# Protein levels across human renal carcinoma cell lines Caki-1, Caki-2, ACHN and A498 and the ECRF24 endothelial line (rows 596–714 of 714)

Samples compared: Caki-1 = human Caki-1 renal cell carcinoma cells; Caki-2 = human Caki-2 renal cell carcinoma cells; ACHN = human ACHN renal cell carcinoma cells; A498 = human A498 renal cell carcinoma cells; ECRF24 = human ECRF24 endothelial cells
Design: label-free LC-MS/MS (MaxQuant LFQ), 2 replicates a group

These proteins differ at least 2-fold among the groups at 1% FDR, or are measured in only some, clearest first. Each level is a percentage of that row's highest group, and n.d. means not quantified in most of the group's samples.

| Gene | Protein name | Caki-1 | Caki-2 | ACHN | A498 | ECRF24 |
| --- | --- | --- | --- | --- | --- | --- |
| TXNDC17 | Thioredoxin domain-containing protein 17 | 45 | 65 | 46 | 100 | 51 |
| PRDX5 | Peroxiredoxin-5, mitochondrial | 45 | 86 | 94 | 100 | 62 |
| PRPF19 | Pre-mRNA-processing factor 19 | 87 | 63 | 55 | 47 | 100 |
| PYM1 | Partner of Y14 and mago | 71 | 100 | 97 | 39 | 43 |
| MAP2K1 | Dual specificity mitogen-activated protein kinase kinase 1 | 43 | 58 | 54 | 54 | 100 |
| CAP2 | Adenylyl cyclase-associated protein 2 | 50 | 100 | 49 | 40 | n.d. |
| SUGT1 | Protein SGT1 homolog | 100 | 52 | 63 | 50 | 38 |
| UBAP2 | Ubiquitin-associated protein 2 | 41 | 82 | 69 | 100 | 51 |
| SARS1 | Serine--tRNA ligase, cytoplasmic | 59 | 38 | 50 | 56 | 100 |
| BAG3 | BAG family molecular chaperone regulator 3 | 43 | 46 | 46 | 100 | 68 |
| GOT1 | Aspartate aminotransferase, cytoplasmic | 50 | 100 | 71 | 41 | 50 |
| PPP5C | Serine/threonine-protein phosphatase 5 | 61 | 100 | 42 | 54 | 65 |
| PGAM1/PGAM2/PGAM4 | Phosphoglycerate mutase 1 | 98 | 95 | 75 | 100 | 48 |
| EHD1 | EH domain-containing protein 1 | 57 | 40 | 47 | 53 | 100 |
| PRKRA | Interferon-inducible double-stranded RNA-dependent protein kinase activator A | 37 | 100 | 89 | 41 | 46 |
| CAPN2 | Calpain-2 catalytic subunit | 65 | 46 | 81 | 87 | 100 |
| ATP6V1A | V-type proton ATPase catalytic subunit A | 50 | 46 | 60 | 100 | 52 |
| EPB41L2 | Band 4.1-like protein 2 | 90 | 100 | 79 | 52 | 45 |
| METAP2 | Methionine aminopeptidase 2 | 100 | 50 | 85 | 42 | 64 |
| HSP90B1/HSP90B2P | Endoplasmin | 57 | 58 | 87 | 49 | 100 |
| Q6ZSR9 | Uncharacterized protein FLJ45252 | n.d. | 38 | 52 | 100 | 51 |
| FTSJ3 | pre-rRNA 2'-O-ribose RNA methyltransferase FTSJ3 | 100 | 63 | 59 | 44 | 50 |
| KPNA2 | Importin subunit alpha-1 | 100 | 54 | 75 | 57 | 45 |
| TFAM | Transcription factor A, mitochondrial | 97 | 55 | 100 | 43 | 88 |
| VCP | Transitional endoplasmic reticulum ATPase | 49 | 58 | 55 | 97 | 100 |
| TUBA4A | Tubulin alpha-4A chain | 38 | 40 | 54 | 100 | n.d. |
| CKS1B | Cyclin-dependent kinases regulatory subunit 1 | 100 | 38 | 64 | 44 | 68 |
| PLRG1 | Pleiotropic regulator 1 | 58 | 53 | 39 | 42 | 100 |
| DEK | Protein DEK | 100 | 63 | 59 | 42 | 59 |
| ESD | S-formylglutathione hydrolase | 88 | 89 | 100 | 47 | 43 |
| NACC1 | Nucleus accumbens-associated protein 1 | 48 | 59 | 39 | 100 | 46 |
| CAVIN3 | Caveolae-associated protein 3 | 39 | 77 | n.d. | 100 | 40 |
| ATP6V1E1/ATP6V1E2 | V-type proton ATPase subunit E 1 | 47 | 56 | 72 | 100 | 39 |
| COTL1 | Coactosin-like protein | 68 | 46 | 100 | 98 | 53 |
| IARS1 | Isoleucine--tRNA ligase, cytoplasmic | 56 | 58 | 91 | 100 | 50 |
| SEC22B | Vesicle-trafficking protein SEC22b | 68 | 54 | 40 | 100 | 92 |
| CSNK1A1/CSNK1A1L | Casein kinase I isoform alpha | 43 | 50 | 39 | 100 | 44 |
| SPR | Sepiapterin reductase | 43 | 96 | 95 | 100 | 45 |
| CBX1 | Chromobox protein homolog 1 | 100 | 42 | 74 | 87 | 70 |
| ALDH9A1 | 4-trimethylaminobutyraldehyde dehydrogenase | 42 | 77 | 100 | 58 | 50 |
| SHMT2 | Serine hydroxymethyltransferase, mitochondrial | 73 | 53 | 100 | 47 | 48 |
| CNP | 2',3'-cyclic-nucleotide 3'-phosphodiesterase | 43 | 82 | 86 | 100 | 96 |
| PNP | Purine nucleoside phosphorylase | 51 | 45 | 79 | 52 | 100 |
| PARP4 | Protein mono-ADP-ribosyltransferase PARP4 | 42 | 100 | 78 | 97 | n.d. |
| ACTN1/ACTN2 | Alpha-actinin-1 | 44 | 54 | 100 | 82 | 77 |
| HSP90AB1/HSP90AB3P | Heat shock protein HSP 90-beta | 100 | 54 | 67 | 50 | 63 |
| BANF1 | Barrier-to-autointegration factor | 79 | 59 | 54 | 43 | 100 |
| NOLC1 | Nucleolar and coiled-body phosphoprotein 1 | 88 | 44 | 100 | 49 | 53 |
| RAB2A | Ras-related protein Rab-2A | 54 | 51 | 41 | 100 | 83 |
| PDLIM7 | PDZ and LIM domain protein 7 | 46 | 100 | 57 | 75 | 90 |
| ADSS2/ADSS1 | Adenylosuccinate synthetase isozyme 2 | 81 | 63 | 44 | 60 | 100 |
| GLO1 | Lactoylglutathione lyase | 64 | 73 | 56 | 45 | 100 |
| GRSF1 | G-rich sequence factor 1 | 100 | 78 | 65 | 71 | 42 |
| RTRAF | RNA transcription, translation and transport factor protein | 60 | 100 | 57 | 44 | 52 |
| DPM1 | Dolichol-phosphate mannosyltransferase subunit 1 | 42 | 100 | 41 | 79 | 49 |
| MCTS1 | Malignant T-cell-amplified sequence 1 | 93 | 52 | 46 | 100 | 74 |
| ACADM | Medium-chain specific acyl-CoA dehydrogenase, mitochondrial | 90 | 100 | 96 | 67 | 44 |
| IPO4 | Importin-4 | 90 | 57 | 100 | 71 | 42 |
| VPS29 | Vacuolar protein sorting-associated protein 29 | 53 | 47 | 100 | 53 | 81 |
| YARS1 | Tyrosine--tRNA ligase, cytoplasmic | 100 | 47 | 79 | 63 | 95 |
| AARS1 | Alanine--tRNA ligase, cytoplasmic | 58 | 46 | 100 | 60 | 77 |
| PAK2 | Serine/threonine-protein kinase PAK 2 | 100 | 85 | 65 | 61 | 46 |
| PRDX3 | Thioredoxin-dependent peroxide reductase, mitochondrial | 66 | 52 | 100 | 65 | 47 |
| FXR2 | RNA-binding protein FXR2 | 42 | 78 | 95 | 100 | 91 |
| AP1S1 | AP-1 complex subunit sigma-1A | 90 | 42 | 80 | 100 | n.d. |
| EWSR1 | RNA-binding protein EWS | 54 | 100 | 47 | 53 | 52 |
| MVP | Major vault protein | 54 | 100 | 98 | 93 | 49 |
| ATP6V1B2/ATP6V1B1 | V-type proton ATPase subunit B, brain isoform | 58 | 42 | 69 | 100 | 55 |
| FOXK1 | Forkhead box protein K1 | 43 | 100 | 87 | 91 | 80 |
| SEC23B | Protein transport protein Sec23B | 50 | 74 | 46 | 100 | 68 |
| HMOX2 | Heme oxygenase 2 | 75 | 42 | 56 | 100 | 73 |
| M6PR | Cation-dependent mannose-6-phosphate receptor | 94 | 46 | 100 | 51 | 48 |
| AHCY | Adenosylhomocysteinase | 79 | 100 | 54 | 64 | 50 |
| MAT2B | Methionine adenosyltransferase 2 subunit beta | 52 | 100 | 46 | 49 | 79 |
| ST13/ST13P5/ST13P4 | Hsc70-interacting protein | 63 | 100 | 65 | 74 | 45 |
| SRP9 | Signal recognition particle 9 kDa protein | 72 | 88 | 56 | 50 | 100 |
| ADAR | Double-stranded RNA-specific adenosine deaminase | 76 | 47 | 85 | 100 | 51 |
| HSD17B10 | 3-hydroxyacyl-CoA dehydrogenase type-2 | 46 | 100 | 58 | 53 | 68 |
| LRPAP1 | Alpha-2-macroglobulin receptor-associated protein | 88 | 44 | 48 | 84 | 100 |
| GLUD1/GLUD2 | Glutamate dehydrogenase 1, mitochondrial | 85 | 100 | 70 | 49 | 76 |
| PPIB | Peptidyl-prolyl cis-trans isomerase B | 100 | 97 | 65 | 44 | 57 |
| ERO1A | ERO1-like protein alpha | 49 | 100 | 58 | 56 | 44 |
| DDX17 | Probable ATP-dependent RNA helicase DDX17 | 48 | 84 | 86 | 100 | 83 |
| PDIA4 | Protein disulfide-isomerase A4 | 86 | 96 | 100 | 95 | 45 |
| UPF1 | Regulator of nonsense transcripts 1 | 65 | 59 | 56 | 49 | 100 |
| CANX | Calnexin | 79 | 100 | 45 | 58 | 74 |
| SPAG9/MAPK8IP3 | C-Jun-amino-terminal kinase-interacting protein 4 | 44 | 100 | 51 | 89 | 52 |
| RBM3 | RNA-binding protein 3 | 54 | 72 | 47 | 44 | 100 |
| ACAT1 | Acetyl-CoA acetyltransferase, mitochondrial | 47 | 94 | 71 | 50 | 100 |
| PIN1/PIN1P1 | Peptidyl-prolyl cis-trans isomerase NIMA-interacting 1 | 67 | 48 | 53 | 46 | 100 |
| HMGB2 | High mobility group protein B2 | 81 | 76 | 88 | 48 | 100 |
| PDCD6 | Programmed cell death protein 6 | 55 | 48 | 47 | 100 | 48 |
| FKBP4 | Peptidyl-prolyl cis-trans isomerase FKBP4 | 68 | 53 | 100 | 48 | 75 |
| BCCIP | BRCA2 and CDKN1A-interacting protein | 100 | 46 | 60 | 54 | 62 |
| CACYBP | Calcyclin-binding protein | 100 | 53 | 65 | 44 | 48 |
| TICAM2/TMED7 | TIR domain-containing adapter molecule 2 | 48 | 100 | 60 | 45 | 54 |
| CDC5L | Cell division cycle 5-like protein | 100 | 92 | 68 | 49 | 100 |
| PRDX1 | Peroxiredoxin-1 | 57 | 100 | 51 | 53 | 49 |
| PFAS | Phosphoribosylformylglycinamidine synthase | 46 | 52 | 100 | 57 | 49 |
| DNAJA1 | DnaJ homolog subfamily A member 1 | 73 | 47 | 62 | 100 | 80 |
| CCDC124 | Coiled-coil domain-containing protein 124 | 81 | 100 | 47 | 57 | 82 |
| LRPPRC | Leucine-rich PPR motif-containing protein, mitochondrial | 83 | 71 | 100 | 66 | 49 |
| ANXA2/ANXA2P2 | Annexin A2 | 48 | 73 | 61 | 64 | 100 |
| MYO1C | Unconventional myosin-Ic | 47 | 63 | 96 | 100 | 96 |
| TCEA1/TCEA2 | Transcription elongation factor A protein 1 | 66 | 59 | 76 | 100 | 48 |
| RBM8A | RNA-binding protein 8A | 100 | 59 | 72 | 49 | 73 |
| UGGT1/UGGT2 | UDP-glucose:glycoprotein glucosyltransferase 1 | 47 | 62 | 100 | 75 | 63 |
| BSG | Basigin | 100 | 66 | 49 | 85 | 98 |
| RANBP1 | Ran-specific GTPase-activating protein | 70 | 100 | 77 | 75 | 48 |
| SGTA | Small glutamine-rich tetratricopeptide repeat-containing protein alpha | 63 | 50 | 72 | 66 | 100 |
| ANXA11/ANXA13 | Annexin A11 | 90 | 100 | 83 | 89 | 50 |
| SNX3 | Sorting nexin-3 | 88 | 50 | 69 | 64 | 100 |
| EMG1 | Ribosomal RNA small subunit methyltransferase NEP1 | 88 | 49 | 100 | 55 | 71 |
| TRIM28 | Transcription intermediary factor 1-beta | 65 | 64 | 48 | 100 | 55 |
| ANP32E | Acidic leucine-rich nuclear phosphoprotein 32 family member E | 86 | 50 | 100 | 49 | 73 |
| USP9X/USP9Y | Ubiquitin carboxyl-terminal hydrolase 9X | 49 | 90 | 78 | 81 | 100 |
| DNM1L | Dynamin-1-like protein | 93 | 90 | 100 | 49 | 99 |
| HPRT1 | Hypoxanthine-guanine phosphoribosyltransferase | 100 | 80 | 50 | 57 | 73 |
| POLR2B | DNA-directed RNA polymerase II subunit RPB2 | 84 | 50 | 64 | 64 | 100 |